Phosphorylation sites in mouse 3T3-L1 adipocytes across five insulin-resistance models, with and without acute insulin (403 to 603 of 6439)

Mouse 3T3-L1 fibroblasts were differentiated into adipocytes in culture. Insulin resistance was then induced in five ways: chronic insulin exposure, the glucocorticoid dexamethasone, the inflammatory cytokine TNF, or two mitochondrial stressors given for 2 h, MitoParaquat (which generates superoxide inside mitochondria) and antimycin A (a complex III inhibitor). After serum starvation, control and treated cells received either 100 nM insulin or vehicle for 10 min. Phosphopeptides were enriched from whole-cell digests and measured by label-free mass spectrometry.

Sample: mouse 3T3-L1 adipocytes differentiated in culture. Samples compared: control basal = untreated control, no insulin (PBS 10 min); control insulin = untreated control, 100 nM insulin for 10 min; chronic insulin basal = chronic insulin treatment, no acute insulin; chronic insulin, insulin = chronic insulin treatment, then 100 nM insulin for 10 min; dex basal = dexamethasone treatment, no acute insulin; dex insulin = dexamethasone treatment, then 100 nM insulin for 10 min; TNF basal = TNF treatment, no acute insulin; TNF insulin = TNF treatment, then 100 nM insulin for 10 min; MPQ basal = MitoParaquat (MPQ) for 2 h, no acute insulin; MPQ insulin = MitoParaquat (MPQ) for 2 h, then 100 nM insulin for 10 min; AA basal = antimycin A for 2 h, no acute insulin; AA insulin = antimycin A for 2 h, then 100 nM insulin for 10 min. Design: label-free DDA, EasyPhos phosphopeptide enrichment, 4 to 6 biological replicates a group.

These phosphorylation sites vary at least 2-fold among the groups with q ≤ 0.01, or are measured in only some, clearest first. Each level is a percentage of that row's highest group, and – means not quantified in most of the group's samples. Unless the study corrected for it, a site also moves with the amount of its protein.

gene	residue	accession	name	control basal	control insulin	chronic insulin basal	chronic insulin, insulin	dex basal	dex insulin	TNF basal	TNF insulin	MPQ basal	MPQ insulin	AA basal	AA insulin
Fchsd2	S681	Q3USJ8	F-BAR and double SH3 domains protein 2	15	100	14	30	–	47	16	58	10	63	8	31
Rai14	S914	Q9EP71	Ankycorbin	25	39	19	25	14	25	63	100	19	39	14	22
Dennd1b	S633	Q3U1T9	DENN domain-containing protein 1B	16	100	14	45	18	58	14	68	13	97	19	74
Cbx5	S93	Q61686	Chromobox protein homolog 5	22	90	24	36	48	97	26	72	24	100	28	67
Rtkn	S520	Q8C6B2	Rhotekin	29	94	33	90	18	58	24	100	23	90	16	88
Sh3pxd2a	S546	O89032	SH3 and PX domain-containing protein 2A	30	100	20	24	31	95	32	58	19	77	21	48
Akap12	T272	Q9WTQ5	A-kinase anchor protein 12	7	100	8	30	8	8	6	26	3	79	14	58
Mapk1	T188	P63085	Mitogen-activated protein kinase 1	–	74	–	10	–	100	–	39	–	61	–	41
Ubap1	S146	Q8BH48	Ubiquitin-associated protein 1	3	80	4	26	4	93	3	54	2	100	2	52
Fkbp15	S344	Q6P9Q6	FK506-binding protein 15	14	97	–	51	9	57	–	70	8	100	12	70
Phactr4	S145	Q501J7	Phosphatase and actin regulator 4	12	89	12	42	8	80	11	69	7	100	13	58
Znf608	S1452	Q56A10	Zinc finger protein 608	36	37	100	100	19	14	53	44	46	44	46	41
Spag9	S109	Q58A65	C-Jun-amino-terminal kinase-interacting protein 4	100	75	62	59	15	14	96	96	95	83	94	86
Marcksl1	T85	P28667	MARCKS-related protein	38	34	42	38	15	10	100	88	43	39	56	45
Ankrd11	S1623	E9Q4F7	Ankyrin repeat domain-containing protein 11	7	100	–	–	13	98	9	48	–	85	8	62
Khdrbs1	T61	Q60749	KH domain-containing, RNA-binding, signal transduction-associated protein 1	2	71	<1	–	4	100	2	22	1	79	–	23
Znrf2	S18	Q71FD5	E3 ubiquitin-protein ligase ZNRF2	20	70	21	86	36	86	16	62	22	100	44	80
Dock11	T1352	A2AF47	Dedicator of cytokinesis protein 11	100	47	59	59	–	4	28	33	80	44	65	55
Eva1a	S118	Q91WM6	Protein eva-1 homolog A	6	–	7	–	100	71	12	–	5	–	6	–
Gys1	S728	Q9Z1E4	Glycogen [starch] synthase, muscle	17	99	4	–	42	100	14	66	8	74	39	92
Arhgap29	S1040	Q8CGF1	Rho GTPase-activating protein 29	–	100	–	70	–	40	–	87	8	98	–	51
Utrn	S3295	E9Q6R7	Utrophin	14	100	19	52	–	53	8	52	16	98	8	57
Irs2	S573	P81122	Insulin receptor substrate 2	21	46	11	19	56	100	16	42	22	55	26	43
Chd2	S1727	E9PZM4	Chromodomain-helicase-DNA-binding protein 2	7	100	–	–	13	78	11	57	–	73	–	62
Ncam1	S1005	P13595	Neural cell adhesion molecule 1	61	65	82	86	18	18	100	99	66	64	65	65
Ahnak	S4906	E9Q616	AHNAK nucleoprotein	9	72	10	31	4	100	13	75	8	80	6	49
Tacc1	S376	Q6Y685	Transforming acidic coiled-coil-containing protein 1	10	68	10	41	12	100	16	94	8	78	7	44
Kif13b	S1798	A0A286YCV9	Kinesin family member 13B	45	28	35	17	100	46	44	19	59	30	31	24
Ncor2	S67	Q9WU42	Nuclear receptor corepressor 2	10	89	7	14	18	92	–	53	8	100	17	67
Snx2	S119	Q9CWK8	Sorting nexin-2	20	11	6	–	69	31	10	15	13	23	100	80
Cast	S518	P51125	Calpastatin	14	60	16	100	9	47	22	68	14	81	12	46
Dis3	T947	Q9CSH3	Exosome complex exonuclease RRP44	36	100	72	82	11	24	31	65	19	42	17	20
Tfeb	S331	Q9R210	Transcription factor EB	19	56	35	100	21	61	12	43	25	79	8	27
Snta1	S195	Q61234	Alpha-1-syntrophin	25	39	45	48	46	100	10	16	25	28	16	22
Bcl9l	S939	Q67FY2	B-cell CLL/lymphoma 9-like protein	13	82	19	44	20	93	16	47	10	100	12	51
Gpat3	S432	Q8C0N2	Glycerol-3-phosphate acyltransferase 3	95	81	44	39	7	17	22	31	71	79	82	100
H1-2	S36	P15864	Histone H1.2	44	29	18	10	100	80	53	38	36	27	25	28
Ndrg2	S350	Q9QYG0	Protein NDRG2	3	13	8	20	30	100	4	13	5	25	3	8
Map1a	T1162	Q9QYR6	Microtubule-associated protein 1A	32	100	42	55	15	20	43	81	30	84	39	63
Prkag2	S117	Q91WG5	5'-AMP-activated protein kinase subunit gamma-2	13	100	6	65	9	78	14	54	13	96	12	63
Cobll1	S896	Q3UMF0	Cordon-bleu protein-like 1	20	27	17	19	85	100	20	21	17	28	35	38
Pdap1	S176	Q3UHX2	28 kDa heat- and acid-stable phosphoprotein	7	21	–	11	31	100	13	33	10	36	10	35
Tpr	T2184	F6ZDS4	Nucleoprotein TPR	–	33	–	16	9	100	–	41	10	50	10	29
Man1b1	S102	A2AJ15	Endoplasmic reticulum mannosyl-oligosaccharide 1,2-alpha-mannosidase	77	61	100	88	21	17	93	93	75	57	58	49
Aspscr1	S279	Q8VBT9	Tether containing UBX domain for GLUT4	–	100	–	23	4	95	–	54	4	81	–	52
Hic1	Y329	Q9R1Y5	Hypermethylated in cancer 1 protein	99	97	65	67	15	12	76	69	100	98	97	96
Stim2	S626	P83093	Stromal interaction molecule 2	35	25	20	14	100	74	44	32	35	21	97	95
Mapk1	T183	P63085	Mitogen-activated protein kinase 1	–	74	–	10	–	100	–	39	–	61	–	41
Irs2	S303	P81122	Insulin receptor substrate 2	38	81	25	34	31	100	17	43	33	74	23	60
Esyt2	S661	Q3TZZ7	Extended synaptotagmin-2	28	17	15	8	100	61	18	18	33	16	40	31
Map1a	S1159	Q9QYR6	Microtubule-associated protein 1A	33	100	41	54	14	19	43	81	28	83	38	61
Golga1	S751	Q9CW79	Golgin subfamily A member 1	–	–	–	–	42	18	11	8	–	4	100	81
Synpo	S118	Q8CC35	Synaptopodin	30	26	32	35	7	6	100	91	36	50	51	48
Plin1	S130	Q8CGN5	Perilipin-1	84	62	37	9	85	69	55	36	100	56	61	63
Peg10	S307	Q7TN75	Retrotransposon-derived protein PEG10	20	38	86	100	18	27	20	30	21	32	20	30
Sik2	S358	Q8CFH6	Serine/threonine-protein kinase SIK2	51	52	8	6	100	97	14	21	57	50	37	36
Brd8	T264 and/or S268	Q8R3B7	Bromodomain-containing protein 8	30	75	17	24	39	100	32	61	26	91	33	56
Mpp1	S57	P70290	55 kDa erythrocyte membrane protein	17	45	19	30	32	100	16	32	14	40	–	24
Hmox1	S229	P14901	Heme oxygenase 1	22	26	88	100	20	22	18	20	21	22	22	24
Plin1	S410	Q8CGN5	Perilipin-1	95	20	37	8	100	67	56	18	94	22	61	43
Pck1	S19	Q9Z2V4	Phosphoenolpyruvate carboxykinase, cytosolic [GTP]	100	88	61	42	12	13	19	15	91	81	83	86
Irs1	S325	P35569	Insulin receptor substrate 1	10	100	7	21	4	40	7	58	8	99	6	79
Rtn4	S109	Q99P72	Reticulon-4	35	65	40	59	14	34	75	100	29	67	71	95
Mtfr1l	S235	Q9CWE0	Mitochondrial fission regulator 1-like	29	24	17	17	100	77	29	24	33	35	43	38
Tmem176b	S253	Q9R1Q6	Transmembrane protein 176B	8	10	–	–	18	27	95	100	4	6	6	10
Col16a1	S260	Q8BLX7	Collagen alpha-1(XVI) chain	58	61	80	66	–	6	100	98	64	57	63	58
Cdc42bpa	S1616	Q3UU96	Serine/threonine-protein kinase MRCK alpha	13	92	20	30	13	34	–	45	12	81	40	100
Marcks	S125	P26645	Myristoylated alanine-rich C-kinase substrate	75	58	66	70	11	8	92	75	92	87	100	80
Ripk2	S364	P58801	Receptor-interacting serine/threonine-protein kinase 2	12	11	19	17	17	12	92	100	11	13	12	12
Cavin1	S169	O54724	Caveolae-associated protein 1	23	34	14	12	100	75	17	22	27	28	31	41
Tnks1bp1	S429	P58871	182 kDa tankyrase-1-binding protein	52	17	70	31	70	21	100	40	72	24	59	33
Peg10	S30	Q7TN75	Retrotransposon-derived protein PEG10	24	42	83	100	20	30	25	35	24	37	20	29
Tom1	S462	O88746	Target of Myb1 membrane trafficking protein	5	80	6	16	6	100	5	45	8	84	5	48
Tns1	S604	E9Q0S6	Tensin-1	–	100	–	–	11	93	8	31	–	78	7	48
Erbin	S1171	Q80TH2	Erbin	17	65	27	57	25	100	44	98	20	66	11	47
Eef2k	S476	O08796	Eukaryotic elongation factor 2 kinase	25	25	5	20	100	73	26	45	20	27	98	78
Plin1	S460	Q8CGN5	Perilipin-1	96	75	20	14	100	81	47	53	78	85	88	85
Tex264	S238	E9Q137	Testis-expressed protein 264 homolog	11	10	12	12	31	31	13	14	9	13	95	100
Afap1l2	S213	Q5DTU0	Actin filament-associated protein 1-like 2	46	40	78	72	11	9	100	85	43	35	39	35
Camsap2	S836	Q8C1B1	Calmodulin-regulated spectrin-associated protein 2	20	100	21	26	25	96	15	51	20	81	22	59
Nolc1	S646	E9Q5C9	Nucleolar and coiled-body phosphoprotein 1	12	10	10	11	21	16	100	84	10	12	14	14
Cobll1	S384	Q3UMF0	Cordon-bleu protein-like 1	16	39	21	21	67	100	14	29	14	43	16	28
Tnk2	Y842	O54967	Activated CDC42 kinase 1	92	77	54	40	24	22	21	12	100	75	79	71
Esyt2	S663	Q3TZZ7	Extended synaptotagmin-2	37	18	15	7	100	66	28	22	36	16	40	40
Rhbdf2	S293	Q80WQ6	Inactive rhomboid protein 2	–	100	–	5	–	50	–	54	–	55	–	46
Map7d2	S248	A2AG50	MAP7 domain-containing protein 2	–	3	–	7	100	95	–	–	4	–	–	–
Senp7	S12	Q8BUH8	Sentrin-specific protease 7	24	84	17	30	53	100	30	68	21	80	37	71
Gripap1	S620	Q8VD04	GRIP1-associated protein 1	–	100	10	26	–	55	18	81	4	69	6	54
Tns1	S971	E9Q0S6	Tensin-1	37	54	23	22	86	100	21	26	31	46	49	58
Synm	S1044	Q70IV5	Synemin	9	10	17	–	100	95	28	33	8	11	–	–
Ahnak	S178	E9Q616	AHNAK nucleoprotein	23	87	33	64	19	72	45	89	23	100	20	58
Mknk2	S74	Q8CDB0	MAP kinase-interacting serine/threonine-protein kinase 2	24	97	14	63	20	73	9	49	21	100	16	52
Ensa	S109	P60840	Alpha-endosulfine	42	13	43	17	100	29	61	19	62	19	45	25
Sp100	T316	O35892	Nuclear autoantigen Sp-100	51	49	55	100	7	5	–	–	72	85	74	62
Acacb	S182	E9Q4Z2	Acetyl-CoA carboxylase 2	50	9	23	4	100	77	7	6	32	10	79	79
Numa1	S1835	E9Q7G0	Nuclear mitotic apparatus protein 1	13	12	7	–	16	11	12	12	9	5	100	90
Gorab	T90	Q8BRM2	RAB6-interacting golgin	10	100	20	47	5	39	24	58	9	76	9	54
Eva1c	S364	P58659	Protein eva-1 homolog C	23	24	21	20	98	100	21	19	23	21	25	20
Mcmbp	S298	Q8R3C0	Mini-chromosome maintenance complex-binding protein	12	8	8	5	88	100	8	8	–	9	6	6
Lmna	T19	P48678	Prelamin-A/C	–	24	–	8	7	22	100	95	–	16	3	4
Esyt2	S660	Q3TZZ7	Extended synaptotagmin-2	37	14	13	5	100	63	30	21	32	15	38	41
Rpl12	S38	P35979	Large ribosomal subunit protein uL11	22	21	24	19	19	19	100	90	19	21	21	22
Irf2bpl	S204	Q8K3X4	Probable E3 ubiquitin-protein ligase IRF2BPL	56	13	100	54	38	10	69	20	76	25	45	19
Ppp2r5a	S38	Q6PD03	Serine/threonine-protein phosphatase 2A 56 kDa regulatory subunit alpha isoform	20	100	34	33	16	35	10	30	22	60	12	39
Champ1	S532	Q8K327	Chromosome alignment-maintaining phosphoprotein 1	27	88	18	26	22	100	34	61	22	76	18	48
Tgoln1	S267	Q62313	Trans-Golgi network integral membrane protein 1	64	57	97	100	26	20	73	66	79	67	75	61
Prrx1	S21	P63013	Paired mesoderm homeobox protein 1	40	41	75	100	21	24	99	94	49	51	42	38
Iws1	T672	Q8C1D8	Protein IWS1 homolog	52	14	49	41	100	32	65	30	67	22	48	22
Marf1	S65	Q8BJ34	Meiosis regulator and mRNA stability factor 1	11	100	–	14	–	100	5	58	–	85	–	52
Rhbdf2	S295	Q80WQ6	Inactive rhomboid protein 2	6	100	3	13	7	57	9	99	3	78	4	44
Npm1	S252	Q61937	Nucleophosmin	6	8	4	5	–	11	100	94	3	5	3	2
Cobll1	S1092	Q3UMF0	Cordon-bleu protein-like 1	27	49	42	49	70	100	40	45	20	44	20	30
Numa1	S1973	E9Q7G0	Nuclear mitotic apparatus protein 1	7	–	3	34	14	–	5	–	6	–	5	100
Ranbp3	T165	Q9CT10	Ran-binding protein 3	19	100	19	27	18	77	14	54	18	96	16	61
Cdc42bpa	S1708	Q3UU96	Serine/threonine-protein kinase MRCK alpha	53	53	100	96	21	18	32	34	49	44	47	51
Pcdh1	Y936	Q8CFX3	Protocadherin 1	71	58	79	100	14	16	68	59	71	79	84	72
Ahnak	S4648	E9Q616	AHNAK nucleoprotein	18	15	17	20	42	23	18	19	21	21	100	73
Parg	S297	O88622	Poly(ADP-ribose) glycohydrolase	19	100	18	22	15	57	16	45	12	58	15	45
Iqsec1	S223	Q8R0S2	IQ motif and SEC7 domain-containing protein 1	7	49	5	25	7	100	4	13	2	88	2	20
Phka2	S729	Q8BWJ3	Phosphorylase b kinase regulatory subunit alpha, liver isoform	87	12	41	20	100	28	21	6	100	12	43	26
Ahnak	S5617	E9Q616	AHNAK nucleoprotein	57	39	100	100	18	12	56	46	63	45	58	47
Synpo	S765	Q8CC35	Synaptopodin	52	46	53	58	14	–	100	92	57	63	65	66
Sash1	S503	P59808	SAM and SH3 domain-containing protein 1	23	22	14	22	100	75	89	63	23	27	40	32
Rrbp1	S187	Q99PL5	Ribosome-binding protein 1	90	20	98	64	52	16	69	26	100	27	70	20
Ripk2	S411	P58801	Receptor-interacting serine/threonine-protein kinase 2	5	–	6	–	9	5	100	47	–	–	–	3
Wasf1	S310	Q8R5H6	Actin-binding protein WASF1	83	83	77	98	20	27	76	73	80	100	62	65
Nadk	S46	P58058	NAD kinase	–	39	–	–	25	53	47	100	6	30	–	21
Irs1	S1096	P35569	Insulin receptor substrate 1	32	100	10	23	22	71	21	58	27	99	22	76
Dpysl3	S522	Q62188	Dihydropyrimidinase-related protein 3	74	86	100	89	19	20	54	53	63	64	70	73
Nrip1	S531	Q8CBD1	Nuclear receptor-interacting protein 1	38	37	23	17	100	83	21	17	39	41	38	28
Wnk4	S1014	Q80UE6	Serine/threonine-protein kinase WNK4	40	35	35	35	100	98	22	22	38	39	37	35
Sorbs1	S345	Q62417	Sorbin and SH3 domain-containing protein 1	45	48	80	100	18	17	31	26	43	46	50	47
Caskin2	S471	Q8VHK1	Caskin-2	23	45	14	23	66	100	23	52	16	41	34	46
Ehbp1l1	S1383	Q99MS7	EH domain-binding protein 1-like protein 1	17	22	8	7	21	24	8	14	12	20	81	100
Atf7	T51	Q8R0S1	Cyclic AMP-dependent transcription factor ATF-7	22	30	25	20	79	100	26	28	26	37	98	93
Limch1	S973	Q3UH68	LIM and calponin homology domains-containing protein 1	75	61	63	63	–	13	84	72	93	74	100	80
Morc2a	S737 and/or S741	Q69ZX6	ATPase MORC2A	25	100	24	25	25	82	20	62	15	77	22	58
Tbc1d4	S764	Q8BYJ6	TBC1 domain family member 4	4	35	–	10	8	100	–	10	<1	42	3	11
Arhgap31	S272	A6X8Z5	Rho GTPase-activating protein 31	48	38	48	35	18	13	100	91	45	34	41	34
Maged2	S194	Q9ER67	Melanoma-associated antigen D1	67	72	59	56	17	13	84	100	63	54	63	61
Psma1	S247	Q9R1P4	Proteasome subunit alpha type-1	38	99	11	23	27	82	46	83	36	100	29	64
Rrbp1	S818	Q99PL5	Ribosome-binding protein 1	51	32	100	81	16	10	51	33	64	35	38	25
Trex1	S167	Q91XB0	Three-prime repair exonuclease 1	20	25	30	22	–	7	100	96	19	21	19	12
Myef2	S16	Q8C854	Myelin expression factor 2	61	73	13	16	23	26	74	100	53	82	44	52
Slc4a7	S250	Q8BTY2	Sodium bicarbonate cotransporter 3	30	8	17	–	34	14	19	9	26	–	100	71
Ahnak	T5590	E9Q616	AHNAK nucleoprotein	34	12	29	18	100	50	55	29	41	23	43	20
Cast	S303	P51125	Calpastatin	21	87	21	38	12	50	25	73	22	100	22	60
Nrip1	S804	Q8CBD1	Nuclear receptor-interacting protein 1	40	14	28	12	100	35	21	7	48	15	38	20
Atf7	T53	Q8R0S1	Cyclic AMP-dependent transcription factor ATF-7	22	31	25	21	79	100	27	28	27	37	98	94
Hivep2	S620	Q3UHF7	Transcription factor HIVEP2	30	84	14	24	–	22	31	63	29	100	27	61
Filip1l	S1080	Q6P6L0	Filamin A-interacting protein 1-like	29	18	35	38	15	15	100	89	27	32	29	25
Mia3	S820	Q8BI84	Transport and Golgi organization protein 1 homolog	100	92	71	81	14	15	66	63	96	98	99	95
Stim1	T504	P70302	Stromal interaction molecule 1	–	–	–	–	77	17	6	7	–	3	100	71
Sparcl1	S78	P70663	SPARC-like protein 1	69	56	100	89	6	3	53	43	93	85	76	56
Ubap2l	T439	Q80X50	Ubiquitin-associated protein 2-like	5	57	4	26	3	100	14	25	9	–	4	39
Akap12	S270	Q9WTQ5	A-kinase anchor protein 12	13	100	8	27	3	8	4	24	3	69	8	61
Epb41l3	S601	Q9WV92	Band 4.1-like protein 3	33	34	41	33	21	18	97	100	17	14	17	13
Rragc	T10	Q99K70	Ras-related GTP-binding protein C	8	–	–	55	15	93	–	86	12	100	–	51
Eml3	S199	Q8VC03	Echinoderm microtubule-associated protein-like 3	27	100	16	25	11	84	20	50	20	86	21	52
Rps6ka3	T365	P18654	Ribosomal protein S6 kinase alpha-3	21	100	14	31	10	48	12	61	13	75	18	60
Smcr8	S416	Q3UMB5	Guanine nucleotide exchange protein SMCR8	22	100	14	52	35	84	–	87	18	94	41	93
Wiz	S1016	O88286	Protein Wiz	3	78	–	18	–	100	6	21	–	81	–	46
Dclk1	S330	Q9JLM8	Serine/threonine-protein kinase DCLK1	29	35	54	47	17	24	96	100	26	34	35	33
Synpo	S218	Q8CC35	Synaptopodin	29	24	61	77	5	2	71	100	35	26	54	25
Mideas	S456	E9Q2I4	Mitotic deacetylase associated SANT domain protein	31	100	35	55	33	79	25	66	23	93	24	67
Cidea	S207	O70302	Lipid transferase CIDEA	28	40	47	39	95	100	–	6	25	25	17	31
Tmem11	S16	Q8BK08	Transmembrane protein 11, mitochondrial	19	16	18	17	38	52	14	15	18	14	80	100
Cald1	S764	E9QA15	Caldesmon 1	25	28	28	34	10	13	95	100	12	21	15	20
Zc3h11a	S740	Q6NZF1	Zinc finger CCCH domain-containing protein 11A	16	81	14	48	18	92	13	95	12	100	24	71
Tex2	S265	Q6ZPJ0	Testis-expressed protein 2	6	96	5	35	6	100	6	50	4	80	14	54
Ccdc102a	S12	Q3TMW1	Coiled-coil domain-containing protein 102A	60	67	60	83	18	24	70	76	76	100	79	76
Pum1	S209	Q80U78	Pumilio homolog 1	9	96	4	85	15	87	17	85	15	100	–	51
Tagln2	S163	Q9WVA4	Transgelin-2	8	7	7	6	36	33	36	33	10	9	100	62
Lnpk	S411	Q7TQ95	Endoplasmic reticulum junction formation protein lunapark	30	26	19	18	55	52	22	24	24	22	97	100
Cttnbp2nl	S562	Q99LJ0	CTTNBP2 N-terminal-like protein	4	83	10	61	–	100	13	85	–	97	10	62
Zfp619	S313	G3X9T2	Zinc finger protein 619	24	100	20	34	–	23	15	61	20	82	45	92
Rb1cc1	S1366	Q9ESK9	RB1-inducible coiled-coil protein 1	100	11	68	12	22	6	56	9	95	17	37	8
Stx16	S41	Q8BVI5	Syntaxin-16	8	11	–	7	81	26	9	13	6	14	100	50
Mef2a	S233	Q60929	Myocyte-specific enhancer factor 2A	42	34	33	34	100	79	26	17	43	38	33	28
Vim	S39	P20152	Vimentin	15	72	22	51	32	100	17	71	12	83	17	70
Tns1	S545	E9Q0S6	Tensin-1	34	27	21	9	100	96	15	15	34	24	43	45
Ndrg1	S333	Q62433	Protein NDRG1	7	48	16	59	26	100	47	48	8	37	12	40
Cdc42bpa	S1658	Q3UU96	Serine/threonine-protein kinase MRCK alpha	40	39	100	68	6	8	20	15	53	34	66	67
Spag7	S202	Q7TNE3	Sperm-associated antigen 7	11	94	8	8	8	78	8	61	13	100	13	82
Pfkfb2	S486	P70265	6-phosphofructo-2-kinase/fructose-2,6-bisphosphatase 2	22	100	–	72	15	80	–	52	12	99	–	85
Dclk1	S332	Q9JLM8	Serine/threonine-protein kinase DCLK1	28	32	49	40	17	17	100	91	24	28	34	27
Irs1	T441	P35569	Insulin receptor substrate 1	40	99	13	41	18	39	22	62	43	100	27	56
Ahnak	S2566	E9Q616	AHNAK nucleoprotein	25	13	24	17	71	24	27	16	30	20	100	56
Bckdha	S336	P50136	2-oxoisovalerate dehydrogenase subunit alpha, mitochondrial	31	35	99	97	93	100	25	21	39	34	38	29
Dab2	S401	P98078	Disabled homolog 2	19	50	23	52	31	61	48	100	14	49	16	47
Cdc42ep2	S101	Q8JZX9	Cdc42 effector protein 2	–	29	–	14	–	20	7	100	–	39	4	23
Phldb1	T518	Q6PDH0	Pleckstrin homology-like domain family B member 1	86	23	77	31	69	26	100	37	96	23	52	18
Sorbs1	S261	Q62417	Sorbin and SH3 domain-containing protein 1	43	75	43	98	30	100	40	52	36	76	23	37
Kmt2d	S2299	Q6PDK2	Histone-lysine N-methyltransferase 2D	38	84	26	38	54	100	41	74	39	89	44	64
Stx7	S2	O70439	Syntaxin-7	–	70	15	93	9	54	17	96	–	100	–	46
Rreb1	S1629	Q3UH06	Ras-responsive element-binding protein 1	9	89	15	47	20	100	14	69	10	96	10	64
Synm	S1075	Q70IV5	Synemin	10	6	–	–	100	95	36	29	–	9	–	–
Irs1	T448	P35569	Insulin receptor substrate 1	42	88	12	34	29	37	20	57	35	100	26	57
Zc3hav1	S273	Q3UPF5	Zinc finger CCCH-type antiviral protein 1	27	87	19	37	29	59	37	100	24	75	36	62
Plin1	S174	Q8CGN5	Perilipin-1	70	95	25	14	59	52	33	38	72	100	35	77
Gas7	S108	Q60780	Growth arrest-specific protein 7	21	20	27	25	37	39	100	100	19	22	25	20